Liver lipidome of mice with induced leukemia inhibitory factor expression, fed and fasted (Mus musculus)

Leukemia inhibitory factor (LIF) is an IL-6 family cytokine that tumours can secrete and that has been linked to cancer cachexia, the wasting of fat and muscle. Transgenic TgLC mice begin expressing LIF after tamoxifen injection, while TgL mice receive the same injection without inducing it and serve as controls. Livers were taken from both lines in either the fed or the fasted state and profiled for lipids by reversed-phase LC-MS in positive mode.

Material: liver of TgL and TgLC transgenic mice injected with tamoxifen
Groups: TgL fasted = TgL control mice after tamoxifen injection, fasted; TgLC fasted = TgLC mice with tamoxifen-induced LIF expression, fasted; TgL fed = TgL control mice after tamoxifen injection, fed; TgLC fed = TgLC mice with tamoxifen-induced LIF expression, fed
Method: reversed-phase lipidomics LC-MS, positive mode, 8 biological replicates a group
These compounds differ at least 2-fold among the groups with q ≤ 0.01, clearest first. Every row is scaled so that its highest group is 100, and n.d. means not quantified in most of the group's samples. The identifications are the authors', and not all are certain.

name	TgL fasted	TgLC fasted	TgL fed	TgLC fed
CE 22:4	6	100	7	25
CE 22:5	9	100	9	16
CE 20:5	15	100	20	35
CE 20:3	35	100	14	50
TG 50:7	100	60	24	24
SM 16:0;O2	40	93	39	100
TG 62:9	49	100	29	95
LPE 22:6	100	40	65	34
TG 52:5	93	37	100	63
LPC 20:3	100	33	87	30
PE 32:0	75	31	100	77
TG 62:10	39	78	30	100
TG 52:6	92	37	100	43
CE 22:6	40	100	32	51
Cer 18:1;O2/16:0	47	67	45	100
DG 40:8	100	88	32	65
CE 18:2	61	100	41	59
PE 34:0	85	37	100	70
PE 38:3	96	45	100	49
CE 18:3	47	100	40	52
TG 50:4	99	48	100	58
PE 34:3	48	85	65	100
TG 60:12	100	95	44	81
CE 20:4	61	100	49	48

Cholesteryl esters with polyunsaturated chains (20:3, 20:4, 20:5, 22:4, 22:5, 22:6, 18:2 and 18:3) reach their highest levels in fasted LIF-expressing livers and stay lower in fasted controls. Several triglycerides and phosphatidylethanolamines, including TG 52:5, TG 52:6 and PE 34:0, are lower in LIF-expressing livers than in controls in both feeding states.